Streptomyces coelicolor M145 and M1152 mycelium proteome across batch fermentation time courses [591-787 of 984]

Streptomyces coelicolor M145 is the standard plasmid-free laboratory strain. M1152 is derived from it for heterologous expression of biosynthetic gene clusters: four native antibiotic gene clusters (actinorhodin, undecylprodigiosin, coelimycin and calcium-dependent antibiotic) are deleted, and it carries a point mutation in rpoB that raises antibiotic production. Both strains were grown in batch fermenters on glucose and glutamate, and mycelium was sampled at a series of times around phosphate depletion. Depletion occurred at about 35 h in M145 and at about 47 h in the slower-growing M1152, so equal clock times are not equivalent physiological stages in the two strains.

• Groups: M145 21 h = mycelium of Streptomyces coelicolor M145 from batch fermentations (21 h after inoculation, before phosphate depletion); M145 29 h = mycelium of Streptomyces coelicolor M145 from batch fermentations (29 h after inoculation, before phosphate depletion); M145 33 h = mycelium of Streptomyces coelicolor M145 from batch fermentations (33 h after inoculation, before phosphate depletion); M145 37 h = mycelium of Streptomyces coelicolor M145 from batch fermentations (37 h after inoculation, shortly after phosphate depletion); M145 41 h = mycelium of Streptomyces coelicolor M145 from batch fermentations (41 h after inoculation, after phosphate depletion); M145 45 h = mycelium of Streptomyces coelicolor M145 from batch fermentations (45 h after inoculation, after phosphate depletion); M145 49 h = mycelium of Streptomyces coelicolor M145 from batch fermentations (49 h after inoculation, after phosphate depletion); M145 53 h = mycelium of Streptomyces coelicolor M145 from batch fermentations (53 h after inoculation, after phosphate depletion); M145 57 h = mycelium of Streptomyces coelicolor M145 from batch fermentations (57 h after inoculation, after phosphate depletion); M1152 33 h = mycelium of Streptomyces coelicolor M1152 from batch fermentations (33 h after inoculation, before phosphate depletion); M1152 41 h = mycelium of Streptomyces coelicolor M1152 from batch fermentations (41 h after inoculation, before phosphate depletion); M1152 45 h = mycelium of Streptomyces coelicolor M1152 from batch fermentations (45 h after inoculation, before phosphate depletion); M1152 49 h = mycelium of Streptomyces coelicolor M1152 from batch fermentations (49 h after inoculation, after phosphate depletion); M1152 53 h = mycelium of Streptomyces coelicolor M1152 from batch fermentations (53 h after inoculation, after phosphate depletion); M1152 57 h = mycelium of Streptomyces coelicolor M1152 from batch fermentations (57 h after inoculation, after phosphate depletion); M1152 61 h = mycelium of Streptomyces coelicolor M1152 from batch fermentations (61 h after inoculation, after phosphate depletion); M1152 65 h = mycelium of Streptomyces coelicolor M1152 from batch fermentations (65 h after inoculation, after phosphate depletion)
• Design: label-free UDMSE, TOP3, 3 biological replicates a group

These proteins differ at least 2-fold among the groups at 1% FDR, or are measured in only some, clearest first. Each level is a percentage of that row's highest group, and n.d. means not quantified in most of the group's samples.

Id	Protein name	M145 21 h	M145 29 h	M145 33 h	M145 37 h	M145 41 h	M145 45 h	M145 49 h	M145 53 h	M145 57 h	M1152 33 h	M1152 41 h	M1152 45 h	M1152 49 h	M1152 53 h	M1152 57 h	M1152 61 h	M1152 65 h
SCO6040	putative lipoprotein	21	23	n.d.	n.d.	36	60	66	77	100	n.d.	n.d.	n.d.	n.d.	n.d.	n.d.	n.d.	n.d.
SCO3771	putative secreted penicillin binding protein	n.d.	n.d.	60	88	100	92	87	67	83	n.d.	15	n.d.	n.d.	n.d.	47	n.d.	28
SCO6418	Carbohydrate-binding/sugar hydrolysis domain-containing protein	49	24	29	19	35	37	49	56	100	30	25	18	16	14	20	26	26
SCO5458	putative lipoprotein	100	n.d.	n.d.	n.d.	22	13	n.d.	n.d.	n.d.	24	19	15	10	11	13	26	23
SCO0804	PIG-L family deacetylase	28	40	45	49	51	50	51	72	57	59	64	68	61	70	96	100	91
SCO4339	putative reductase	53	100	33	20	31	43	41	58	49	25	35	27	30	36	35	49	43
SCO6106	putative acyl-CoA dehydrogenase	31	55	84	83	76	89	51	51	44	73	79	99	85	96	98	97	100
SCO3559	putative oxidoreductase	n.d.	42	51	31	31	59	50	68	100	56	41	33	43	21	44	46	52
SCO6027	acetyl-coa acetyltransferase (thiolase)	40	49	62	60	63	77	90	100	80	55	68	65	70	73	95	96	87
SCO3025	mannose-6-phosphate isomerase	29	53	43	46	62	58	85	92	100	47	50	52	66	54	60	59	68
SCO4198	putative DNA-binding protein	31	23	41	40	62	58	72	65	62	41	46	53	56	70	87	100	93
fbpC	Fe(3+) ions import ATP-binding protein FbpC	39	50	54	46	53	49	63	59	100	39	38	45	42	34	33	34	37
SCO5399	probable acetoacetyl-coA thiolase	45	63	67	61	67	69	75	80	79	75	82	92	100	98	99	99	97
SCO1620	glycine betaine transport system permease protein	100	45	35	30	47	41	47	31	34	31	n.d.	n.d.	n.d.	n.d.	44	n.d.	34
SCO3116	Knr4/Smi1-like domain-containing protein	100	n.d.	n.d.	n.d.	n.d.	n.d.	n.d.	n.d.	n.d.	11	n.d.	n.d.	n.d.	n.d.	n.d.	n.d.	n.d.
menG	Demethylmenaquinone methyltransferase	60	66	83	88	81	81	71	90	100	34	56	57	36	65	69	73	61
SCO5195	TerD domain-containing protein	38	43	47	54	66	84	59	66	71	100	100	76	76	66	78	84	91
mqnA	Chorismate dehydratase	45	87	67	100	51	57	35	42	40	48	58	56	51	57	33	35	29
SCO4883	putative peptidase	7	100	11	5	n.d.	8	8	n.d.	n.d.	5	n.d.	n.d.	n.d.	n.d.	n.d.	n.d.	n.d.
SCO5329	DUF262 domain-containing protein	21	87	83	88	23	26	23	20	27	92	100	44	38	39	40	41	38
SCO1924	SUF system FeS cluster assembly SufBD core domain-containing protein	75	100	78	80	68	57	50	51	43	67	73	72	62	62	55	51	51
SCO5064	putative bifunctional protein	100	46	27	27	21	19	31	20	19	20	22	26	31	27	23	26	29
SCO5192	ABC1 atypical kinase-like domain-containing protein	n.d.	n.d.	28	38	48	50	56	53	64	44	50	37	49	65	76	86	100
SCO1078	putative lacI-family transcriptional regulator	n.d.	n.d.	32	19	40	85	66	52	71	47	n.d.	22	49	100	71	100	93
SCO2838	putative secreted endoglucanase.	n.d.	23	34	43	49	64	63	64	62	35	48	52	62	78	86	100	99
SCO5667	putative ABC-transporter polyamine-binding lipoprotein	100	27	46	28	37	41	31	35	n.d.	31	24	25	27	26	28	22	29
SCO6797	putative ATP/GTP binding protein.	n.d.	48	83	100	100	82	55	64	58	45	n.d.	n.d.	40	n.d.	n.d.	34	n.d.
SCO7770	Tetratricopeptide repeat protein	n.d.	n.d.	72	28	46	28	30	49	54	100	55	37	35	21	25	22	31
SCO5115	BldKD_ putative ABC transporter intracellular ATPase subunit	100	55	37	38	49	45	38	77	96	25	27	26	24	33	36	37	27
SCO5695	Putative zinc metalloprotease SCO5695	68	50	47	69	57	42	39	59	100	40	68	30	23	26	n.d.	40	27
SCO2003	DNA polymerase I	100	96	33	29	28	29	29	28	22	26	27	29	35	38	39	31	33
SCO7525	putative oxidoreductase	34	25	30	21	43	50	27	25	45	64	64	55	70	55	79	100	91
SCO0592	FAD-binding PCMH-type domain-containing protein	30	24	31	22	28	55	54	82	68	n.d.	63	40	51	n.d.	90	89	100
SCO5044	fumarate hydratase class I	54	70	74	73	74	74	68	57	49	94	100	96	94	96	97	98	89
rpsM	Small ribosomal subunit protein uS13	100	88	85	62	56	50	42	46	41	85	76	77	74	59	57	52	46
SCO3288	putative integral membrane protein	n.d.	n.d.	24	39	67	88	100	83	88	n.d.	n.d.	n.d.	n.d.	n.d.	n.d.	n.d.	n.d.
SCO6224	putative secreted protein	100	84	78	65	57	70	68	73	66	61	38	37	32	n.d.	33	31	30
SCO2635	putative aminopeptidase	32	45	46	57	55	54	63	57	60	87	85	83	85	95	96	100	93
SCO4875	putative sugar transferase	n.d.	n.d.	n.d.	n.d.	19	23	28	36	100	n.d.	n.d.	n.d.	n.d.	21	41	57	61
argC	N-acetyl-gamma-glutamyl-phosphate reductase	60	100	90	75	61	47	46	42	37	86	39	37	50	47	50	51	35
SCO6034	Glycosyltransferase family 2 protein	100	78	3	5	n.d.	3	n.d.	n.d.	n.d.	10	6	n.d.	4	n.d.	n.d.	n.d.	8
murE	UDP-N-acetylmuramoyl-L-alanyl-D-glutamate--2,6-diaminopimelate ligase	88	83	68	79	100	89	85	89	78	55	56	62	64	59	51	49	48
SCO5204	UPF0182 protein SCO5204	45	76	63	62	69	69	88	84	100	61	58	58	65	56	57	71	78
SCO5116	putative peptide transport system ATP-binding subunit	69	38	32	17	23	41	60	69	100	n.d.	14	37	18	24	27	13	23
SCO1706	putative aldehyde dehydrogenase	28	32	30	63	89	60	93	58	100	54	22	21	22	58	58	43	56
SCO4085	lipoprotein	64	65	59	57	50	39	37	n.d.	n.d.	90	92	100	82	80	60	74	69
SCO3197	putative 1-phosphofructokinase	100	22	n.d.	n.d.	n.d.	n.d.	n.d.	n.d.	n.d.	54	n.d.	n.d.	n.d.	n.d.	n.d.	n.d.	n.d.
SCO0393	putative transferase	n.d.	n.d.	n.d.	19	30	100	45	47	51	n.d.	25	24	25	29	53	60	61
mqnD	1,4-dihydroxy-6-naphtoate synthase	100	44	37	34	21	25	31	33	55	46	21	53	44	20	24	28	33
SCO1089	Uncharacterized protein	n.d.	100	n.d.	n.d.	n.d.	16	30	44	76	n.d.	n.d.	n.d.	n.d.	n.d.	n.d.	11	13
SCO3194	putative lipoprotein	51	48	51	57	43	36	26	19	26	44	42	41	31	100	31	91	31
SCO2356	putative membrane protein	23	100	62	61	67	74	92	85	99	42	49	51	52	55	61	73	70
SCO1345	putative 3-oxoacyl-[acyl-carrier protein] reductase	49	49	58	61	63	70	69	76	64	88	86	92	90	100	94	100	95
SCO4332	putative integral membrane ATPase	n.d.	26	42	39	50	70	85	93	100	63	39	54	41	38	41	43	46
SCO7221	putative polyketide synthase.	n.d.	n.d.	n.d.	n.d.	21	94	100	46	64	14	43	n.d.	n.d.	23	23	51	71
priA	Phosphoribosyl isomerase A	68	47	49	51	53	49	47	44	44	100	60	49	49	46	38	35	32
hemC1	Porphobilinogen deaminase 1	49	66	53	36	80	64	86	52	100	50	83	80	85	54	27	30	37
SCO1813	putative gntR-family transcriptional regulator	n.d.	n.d.	n.d.	n.d.	n.d.	n.d.	n.d.	n.d.	47	13	10	n.d.	n.d.	92	82	34	100
SCO2917	Nicotinate phosphoribosyltransferase	34	50	75	100	88	85	78	78	67	73	82	77	71	59	59	60	55
SCO6475	putative oxidoreductase	n.d.	n.d.	n.d.	n.d.	n.d.	n.d.	n.d.	n.d.	n.d.	n.d.	29	29	35	41	85	86	100
SCO2753	putative LacI-family transcriptional regulator.	100	76	77	86	41	52	28	36	46	33	24	22	18	19	19	21	35
smpB	SsrA-binding protein	100	n.d.	n.d.	19	n.d.	n.d.	n.d.	n.d.	n.d.	n.d.	14	n.d.	n.d.	n.d.	n.d.	n.d.	n.d.
SCO4797	putative ATP-dependent DNA helicase II	90	60	100	54	31	25	20	17	54	75	65	65	40	38	33	37	30
SCO2136	putative secreted protein	21	17	24	22	43	38	60	57	100	25	25	33	27	21	26	35	31
SCO2013	putative two-component system response regulator	28	24	22	30	22	24	20	26	21	100	31	31	32	34	31	28	25
nuoD2	NADH-quinone oxidoreductase subunit D 2	n.d.	n.d.	n.d.	43	42	42	73	75	64	24	42	81	69	72	79	88	100
SCO5331	putative DNA methylase	52	49	71	61	44	54	55	73	100	30	44	44	34	42	41	37	49
SCO4813	phosphoribosylglycinamide formyltransferase	n.d.	n.d.	n.d.	22	25	41	29	58	72	n.d.	n.d.	n.d.	n.d.	80	100	76	100
purA	Adenylosuccinate synthetase	54	46	45	51	50	63	63	55	54	69	59	55	56	68	100	94	80
SCO4914	putative deoxyribose-phosphate aldolase	22	39	36	36	34	35	100	84	100	28	21	25	37	46	41	40	39
SCO6339	3-oxoadipate enol-lactone hydrolase/4- carboxymuconolactone decarboxylase	100	45	45	47	26	38	23	34	43	25	28	30	26	28	25	36	35
SCO1544	Thioredoxin domain-containing protein	88	48	36	40	39	27	24	25	18	100	46	61	32	36	31	29	19
SCO0462	putative oxidoreductase	35	44	52	72	85	89	79	77	95	89	89	81	76	84	100	79	68
trkA	Trk system potassium uptake protein TrkA	41	43	62	82	71	72	58	76	67	87	86	76	87	87	96	100	91
SCO4687	Uncharacterized protein	100	19	n.d.	n.d.	n.d.	n.d.	n.d.	n.d.	n.d.	n.d.	n.d.	n.d.	n.d.	n.d.	n.d.	n.d.	n.d.
SCO3808	Maleylpyruvate isomerase family mycothiol-dependent enzyme	17	68	64	83	25	32	26	31	34	100	36	34	38	41	47	46	43
SCO3079	putative thiolase	49	39	42	51	53	69	100	39	40	48	58	58	39	57	74	80	85
SCO3800	putative acyl-CoA dehydrogenase	41	50	59	70	68	65	91	100	90	45	50	51	56	56	52	52	48
SCO3301	putative secreted protein	100	59	29	36	20	32	23	22	29	23	18	16	27	79	66	31	27
SCO2673	putative membrane protein	51	67	68	33	n.d.	n.d.	32	100	87	39	30	26	30	47	51	66	n.d.
SCO0858	Nuclear transport factor 2 family protein	n.d.	37	43	n.d.	n.d.	n.d.	n.d.	n.d.	n.d.	78	100	96	83	37	45	44	42
purC	Phosphoribosylaminoimidazole-succinocarboxamide synthase	45	53	54	58	62	56	48	51	51	66	78	96	95	100	83	87	71
SCO0702	putative regulator	77	38	37	39	64	46	n.d.	85	100	48	35	39	41	64	52	n.d.	n.d.
SCO1694	putative penicillin acylase	63	70	89	80	56	61	45	41	36	73	80	83	82	100	79	73	54
SCO5672	DNA primase/polymerase bifunctional N-terminal domain-containing protein	n.d.	57	41	61	75	92	96	100	95	38	32	n.d.	40	n.d.	n.d.	n.d.	n.d.
dapB	4-hydroxy-tetrahydrodipicolinate reductase	37	45	51	44	40	35	34	40	69	78	86	95	100	95	53	53	51
SCO1785	putative iron-siderophore uptake system ATP- binding component	100	71	38	29	n.d.	n.d.	n.d.	n.d.	n.d.	44	n.d.	n.d.	n.d.	n.d.	n.d.	n.d.	n.d.
SCO6527	putative membrane protein	n.d.	34	24	25	34	30	40	50	100	n.d.	n.d.	n.d.	n.d.	n.d.	n.d.	n.d.	n.d.
SCO6749	Histidine kinase/HSP90-like ATPase domain-containing protein	n.d.	29	45	82	100	83	86	78	73	n.d.	n.d.	n.d.	n.d.	n.d.	n.d.	n.d.	n.d.
SCO4160	putative hydrolase	100	86	63	74	85	74	84	97	94	39	44	30	37	38	55	33	40
SCO4768	putative two-component regulator	12	56	57	49	75	99	100	75	59	n.d.	n.d.	n.d.	n.d.	n.d.	n.d.	n.d.	n.d.
SCO4636	UPF0336 protein SCO4636	36	45	43	46	53	55	56	55	66	75	86	100	80	73	84	77	88
SCO3051	acyl-CoA dehydrogenase	71	38	49	40	53	78	84	100	89	59	52	65	59	73	73	82	69
SCO2774	acyl-CoA dehydrogenase	100	32	24	n.d.	25	23	32	30	27	48	72	46	44	36	42	39	39
SCO5901	Uncharacterized RNA methyltransferase SCO5901	48	64	69	98	63	100	76	49	63	39	33	49	40	33	60	42	35
SCO3097	putative secreted protein	100	87	87	82	71	54	49	48	52	92	79	62	62	43	44	43	42
SCO3538	Uncharacterized protein	38	44	39	74	87	82	82	91	100	61	53	52	53	73	77	91	98
SCO3291	putative regulatory protein	n.d.	n.d.	48	43	46	51	46	40	100	n.d.	27	n.d.	30	31	n.d.	33	n.d.
glkA	Glucokinase	100	76	85	82	82	71	67	62	71	50	42	57	43	46	51	45	45
SCO2362	Phosphoribosyltransferase	31	n.d.	56	56	59	46	46	51	59	58	53	46	40	63	79	98	100
SCO4829	putative oxidoreductase	100	57	45	n.d.	33	37	98	48	n.d.	41	25	34	38	n.d.	37	n.d.	33
pta	Phosphate acetyltransferase	48	64	69	54	55	52	68	59	65	87	96	100	94	93	97	89	99
SCO3818	putative two-component system response transcriptional regulator	89	66	100	56	47	45	31	24	38	71	77	89	82	51	67	62	75
SCO2779	acyl-CoA dehydrogenase	n.d.	33	39	43	43	44	67	86	100	38	n.d.	n.d.	n.d.	32	n.d.	61	52
SCO2641	putative resistance protein	n.d.	n.d.	23	24	46	52	79	77	100	29	38	19	n.d.	23	n.d.	21	25
SCO7356	oxidoreductase.	54	71	61	65	58	57	53	45	48	74	84	91	100	81	82	76	76
afsQ1	Transcriptional regulatory protein AfsQ1	71	74	92	92	100	97	74	63	76	77	69	63	59	44	50	46	47
SCO1557	putative lipoprotein	100	100	65	76	68	70	97	76	90	65	47	45	50	41	43	47	50
SCO1651	tRNA (adenine(58)-N(1))-methyltransferase TrmI	72	75	86	100	73	88	70	44	54	51	39	45	45	43	48	48	49
SCO6794	putative membrane protein.	85	47	73	67	64	100	65	88	79	44	29	31	27	42	44	45	n.d.
SCO6663	transketolase B	100	87	75	70	67	64	58	54	53	75	59	57	54	53	53	48	49
msrA	Peptide methionine sulfoxide reductase MsrA	29	79	97	49	52	97	93	98	84	51	80	90	89	100	96	91	90
SCO4947	nitrate reductase alpha chain NarG3	57	60	72	70	86	99	100	94	96	57	63	40	42	45	52	58	57
SCO7418	putative cytochrome P450-family protein.	100	59	47	30	41	35	41	34	44	51	29	33	30	n.d.	n.d.	n.d.	n.d.
SCO5886	3-oxoacyl-[acyl-carrier-protein] synthase II	67	n.d.	30	n.d.	38	64	86	82	100	n.d.	n.d.	n.d.	n.d.	n.d.	n.d.	n.d.	n.d.
SCO6745	SalK	63	34	32	32	40	40	54	93	77	89	97	91	86	91	100	95	97
SCO0857	putative TetR-family regulator.	32	73	100	88	38	n.d.	n.d.	n.d.	n.d.	84	99	90	73	54	n.d.	n.d.	n.d.
SCO4631	HNH nuclease domain-containing protein	75	100	100	67	41	30	29	42	46	60	47	61	73	58	n.d.	39	45
SCO5711	probable riboflavin kinase (FAD synthetase)	58	44	64	72	63	75	70	75	73	81	95	94	94	100	96	91	76
SCO3226	two component system response regulator	88	100	86	64	64	56	57	75	86	70	53	48	44	32	42	40	41
SCO0389	putative lipoprotein	n.d.	n.d.	n.d.	37	60	78	78	71	n.d.	42	41	38	47	51	59	70	100
SCO3614	putative aspartate-semialdehyde dehydrogenase	49	45	38	73	97	75	100	81	63	n.d.	32	n.d.	36	46	n.d.	n.d.	n.d.
SCO5395	putative ABC transporter ATP-binding subunit	22	39	37	44	54	56	68	77	78	43	48	43	49	68	76	88	100
SCO6010	probable ABC-transport system ATP binding protein	100	71	49	46	31	31	31	n.d.	n.d.	63	49	n.d.	44	33	n.d.	32	n.d.
SCO4471	putative secreted protein	45	34	49	51	61	72	45	56	58	75	97	100	100	86	92	98	95
truB	tRNA pseudouridine synthase B	27	33	51	54	58	86	79	73	70	61	67	52	74	67	83	100	69
SCO1840	putative ABC transporter ATP binding protein.	100	86	32	36	34	35	39	38	58	58	50	48	30	23	28	32	32
cmk	Cytidylate kinase	100	44	55	43	44	29	31	27	26	72	43	30	36	38	30	28	46
SCO5104	PAS domain-containing protein	100	64	35	27	23	19	25	27	24	37	20	23	20	21	22	26	19
hemC2	Porphobilinogen deaminase 2	n.d.	n.d.	n.d.	45	71	n.d.	32	n.d.	n.d.	27	51	53	51	84	82	89	100
SCO0975	6-phosphogluconate 1-dehydrogenase	36	40	40	46	53	51	54	68	44	54	56	60	67	71	72	99	100
pdxS	Pyridoxal 5'-phosphate synthase subunit PdxS	78	75	80	67	70	70	54	50	49	100	80	80	77	79	78	89	96
SCO2088	putative UDP-N-acetylmuramoylalanyl-D-glutamyl- 2_6-diaminopimelate- D-alanyl-alanyl ligase	39	64	47	51	69	88	79	78	100	34	52	44	49	48	59	58	60
SCO1507	putative integral membrane protein	87	70	99	64	79	92	77	54	100	54	55	47	37	44	41	52	55
SCO0131	putative secreted protein	n.d.	n.d.	68	33	85	93	72	100	92	n.d.	62	59	49	47	44	53	58
SCO2373	tetracenomycin C efflux protein	89	69	63	84	59	75	83	97	100	64	52	36	34	41	46	61	66
dao	D-amino-acid oxidase	n.d.	18	n.d.	n.d.	n.d.	n.d.	22	n.d.	n.d.	16	20	n.d.	58	21	n.d.	100	84
SCO4403	putative formyltetrahydrofolate deformylase (fragment)	100	64	15	19	22	32	26	47	37	30	13	n.d.	n.d.	n.d.	n.d.	n.d.	n.d.
SCO4254	Uncharacterized protein	48	49	52	47	43	48	60	85	100	40	41	48	50	54	57	62	66
SCO5141	dihydropteroate synthase	n.d.	n.d.	n.d.	n.d.	52	44	83	61	100	47	42	27	n.d.	n.d.	40	44	39
rex	Redox-sensing transcriptional repressor Rex	100	81	56	40	44	51	52	n.d.	61	66	52	46	39	38	39	37	40
SCO7013	putative sugar-binding lipoprotein.	36	39	35	66	56	57	61	52	52	100	59	52	47	49	55	58	49
rpsS	Small ribosomal subunit protein uS19	49	59	52	57	100	60	44	33	31	56	79	75	74	64	44	45	37
SCO4009	putative bifunctional protein (histidine kinase and regulator)	80	95	88	100	85	78	74	73	69	74	72	62	71	68	61	52	46
SCO6756	putative glycosyltransferase	100	68	50	59	46	42	39	54	60	59	54	42	44	45	42	33	40
SCO2577	conserved hypothetical protein	n.d.	n.d.	n.d.	83	78	67	71	100	96	n.d.	n.d.	54	50	53	62	61	66
SCO7027	probable LacI-family transcriptional regulator	63	40	43	n.d.	29	n.d.	n.d.	n.d.	n.d.	100	58	n.d.	51	n.d.	n.d.	n.d.	n.d.
SCO0218	putative nitrate reductase delta chain NarJ2	n.d.	100	n.d.	n.d.	29	n.d.	n.d.	n.d.	n.d.	n.d.	23	n.d.	22	28	n.d.	29	n.d.
SCO3546	putative small secreted protein	37	42	39	49	69	49	62	100	66	36	33	35	29	40	45	62	73
SCO3853	putative membrane protein	100	22	n.d.	n.d.	n.d.	n.d.	n.d.	n.d.	n.d.	n.d.	n.d.	n.d.	n.d.	n.d.	n.d.	n.d.	n.d.
SCO1571	Pyridoxamine 5'-phosphate oxidase N-terminal domain-containing protein	n.d.	64	93	n.d.	69	23	n.d.	30	n.d.	n.d.	100	23	83	84	50	75	n.d.
SCO6623	putative ATP/GTP binding protein	100	n.d.	n.d.	66	26	47	48	38	36	65	55	48	33	66	50	69	79
SCO6841	DUF5655 domain-containing protein	100	52	22	23	27	n.d.	24	n.d.	26	26	n.d.	20	n.d.	n.d.	n.d.	n.d.	n.d.
SCO2497	DUS-like FMN-binding domain-containing protein	30	31	32	45	37	57	75	57	31	72	81	90	100	87	78	75	86
rpsR1	Small ribosomal subunit protein bS18A	94	72	94	91	68	67	67	48	38	100	83	87	81	79	68	77	72
SCO4756	YCII-related domain-containing protein	100	38	38	44	46	52	48	61	n.d.	45	41	n.d.	56	60	64	57	53
SCO3820	putative serine/threonine protein kinase	52	86	61	88	95	68	70	100	71	40	36	36	30	26	23	32	33
SCO3110	putative ABC transport system integral membrane protein	100	36	38	34	45	39	41	47	43	100	83	64	59	47	47	51	50
SCO5492	putative oxidoreductase	n.d.	46	77	83	71	68	100	75	67	44	43	49	48	46	52	53	50
pth	Peptidyl-tRNA hydrolase	33	n.d.	n.d.	n.d.	n.d.	n.d.	35	n.d.	n.d.	83	91	100	91	56	66	58	83
SCO3893	Serine/threonine protein kinase	100	93	69	60	n.d.	n.d.	n.d.	n.d.	n.d.	64	54	57	44	35	56	41	n.d.
SCO3353	Uncharacterized protein	42	30	46	48	53	76	86	75	100	40	33	29	36	26	32	32	40
SCO0072	putative secreted protein	100	60	49	47	39	51	51	54	68	39	38	33	41	41	35	46	46
SCO2883	putative cytochrome P450.	39	100	59	30	23	51	23	19	43	9	29	21	n.d.	58	n.d.	n.d.	n.d.
SCO1094	putative tetR-family regulatory protein	100	54	44	34	34	30	39	42	65	42	27	38	58	21	30	47	39
SCO6732	putative fatty acid oxidative multifunctional enzyme	53	100	70	61	68	62	65	66	91	47	46	40	44	58	41	39	44
SCO1262	putative gntR-family transcriptional regulator	95	100	83	n.d.	39	n.d.	51	52	n.d.	75	42	40	46	65	57	65	64
SCO5741	putative membrane protein	100	57	41	35	n.d.	n.d.	n.d.	n.d.	n.d.	68	38	37	38	n.d.	n.d.	n.d.	n.d.
SCO5151	Uncharacterized protein	93	75	56	44	38	n.d.	n.d.	35	36	100	66	n.d.	63	n.d.	39	43	52
uvrA	UvrABC system protein A	62	58	63	59	60	52	54	55	71	100	58	56	41	38	46	44	44
SCO1080	Uncharacterized protein	n.d.	65	n.d.	91	34	65	51	58	40	90	91	94	77	96	72	100	82
SCO6752	putative integral membrane transferase	100	81	69	50	58	41	35	36	n.d.	71	66	72	57	52	41	31	n.d.
rbpA	RNA polymerase-binding protein RbpA	100	69	62	56	59	53	56	46	39	81	77	81	81	67	62	60	52
SCO5478	oligopeptide transport system integral membrane protein	34	73	41	56	61	63	81	84	77	44	57	78	83	100	97	95	100
SCO1212	putative ligase	100	83	85	81	72	74	53	40	38	73	70	67	62	59	59	59	55
SCO3848	Probable serine/threonine-protein kinase SCO3848	50	46	62	71	76	93	79	87	100	84	75	64	66	86	83	93	96
SCO4516	Excreted virulence factor EspC, type VII ESX diderm	63	35	30	35	34	40	36	40	36	63	84	85	100	68	50	49	72
SCO6164	Zinc finger DksA/TraR C4-type domain-containing protein	n.d.	n.d.	n.d.	n.d.	13	23	30	50	38	n.d.	n.d.	n.d.	33	40	56	53	100
SCO1319	putative membrane protein	100	71	58	60	58	78	48	45	54	56	62	43	40	35	41	35	41
SCO0269	Lantibiotic dehydratase	100	73	55	56	31	n.d.	n.d.	n.d.	n.d.	61	46	32	29	29	n.d.	n.d.	n.d.
gcvT	Aminomethyltransferase	n.d.	27	n.d.	41	43	54	58	70	100	51	35	38	39	51	56	75	63
SCO2861	hypothetical protein SCE20.35.	67	96	72	79	75	83	100	89	89	n.d.	61	59	45	41	41	46	60
SCO7109	putative oxidoreductase	41	58	79	69	46	66	48	38	65	71	76	81	100	98	91	89	91
SCO0137	possible sugar-transport protein	57	33	44	37	36	47	47	47	40	44	57	61	57	100	63	59	78
adk	Adenylate kinase	79	87	68	71	68	65	55	41	39	91	100	98	94	80	79	66	65
rplP	Large ribosomal subunit protein uL16	95	50	76	64	49	53	43	92	85	59	60	100	61	97	37	47	51
SCO2968	putative cell division protein	63	55	62	55	42	44	55	43	45	100	87	90	67	76	64	87	63
rbfA	Ribosome-binding factor A	42	51	59	76	73	65	64	63	50	95	89	97	99	100	91	83	88
SCO7134	putative transcriptional regulatory protein	n.d.	n.d.	39	30	47	51	74	83	100	32	37	33	32	31	40	35	59
SCO1199	putative oxidoreductase	37	44	26	54	26	24	n.d.	n.d.	38	42	38	81	84	71	77	74	100
SCO2444	putative fatty acid synthase	40	23	28	41	11	n.d.	27	17	n.d.	16	24	31	75	54	n.d.	n.d.	100
mshD	Mycothiol acetyltransferase	69	47	51	39	41	53	80	79	100	80	54	48	52	43	43	48	47
SCO0958	Diacylglycerol O-acyltransferase	n.d.	n.d.	n.d.	n.d.	n.d.	n.d.	n.d.	38	n.d.	67	50	49	55	100	85	66	96
SCO6629	HTH cro/C1-type domain-containing protein	n.d.	n.d.	n.d.	83	90	72	100	57	73	n.d.	36	48	58	n.d.	n.d.	41	32
tri1	Tricorn protease homolog 1	39	56	60	71	77	85	87	79	75	61	67	73	67	79	81	90	100
SCO0940	putative marR-family regulatory protein	n.d.	n.d.	n.d.	40	42	39	43	n.d.	n.d.	36	62	58	73	100	96	62	81
fbiB	Bifunctional F420 biosynthesis protein FbiB	100	75	68	57	65	60	48	46	46	35	39	45	41	29	39	29	34